## Rat maternal liver metabolites across pregnancy, lactation, involution and recovery (negative-mode LC-MS)

Female rat livers were sampled before any pregnancy, at early, mid and late pregnancy, at day 10 of lactation, across ten days of involution, and after four weeks of regression. The maternal liver grows during pregnancy and lactation and then returns toward its pre-pregnancy size once lactation ends. Polar metabolites were extracted in methanol, acetonitrile and water and measured by reversed-phase LC-MS in negative ion mode.

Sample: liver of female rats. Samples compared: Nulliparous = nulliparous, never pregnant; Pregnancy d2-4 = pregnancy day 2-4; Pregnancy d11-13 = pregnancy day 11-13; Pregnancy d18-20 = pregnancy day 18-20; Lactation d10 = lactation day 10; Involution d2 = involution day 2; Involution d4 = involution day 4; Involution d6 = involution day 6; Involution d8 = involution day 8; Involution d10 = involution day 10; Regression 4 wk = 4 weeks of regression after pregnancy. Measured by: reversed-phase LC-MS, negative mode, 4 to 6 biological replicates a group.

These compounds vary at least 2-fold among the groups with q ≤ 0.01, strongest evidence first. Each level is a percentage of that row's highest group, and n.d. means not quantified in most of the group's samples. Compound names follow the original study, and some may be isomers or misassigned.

molecule	Nulliparous	Pregnancy d2-4	Pregnancy d11-13	Pregnancy d18-20	Lactation d10	Involution d2	Involution d4	Involution d6	Involution d8	Involution d10	Regression 4 wk
N-Amidinoaspartic acid	68	59	73	100	63	21	17	26	27	35	50
Glycerophosphoethanolamine	75	60	71	22	59	53	99	72	100	58	77
4-Pyridoxic acid	42	40	52	71	100	92	48	47	50	43	33
Glucose 6-phosphate	50	56	82	100	91	73	92	56	44	34	51
6-Phosphogluconolactone	44	46	74	100	91	77	95	58	48	37	60
Ascorbic acid	46	76	43	100	47	62	31	45	35	56	27
Phosphoethanolamine	68	80	87	82	44	68	80	72	94	100	65
Erythrose 4-phosphate	51	58	87	100	94	68	97	60	50	39	59
Ribose 1-phosphate	52	51	59	61	50	50	42	70	73	82	100
Pyrophosphate	48	63	52	72	80	80	61	74	81	100	75

Glucose 6-phosphate, 6-phosphogluconolactone and erythrose 4-phosphate all peak in late pregnancy, which may reflect greater pentose phosphate pathway activity at that stage. Ascorbic acid is also highest in late pregnancy. Names come from library matching and should be read as tentative.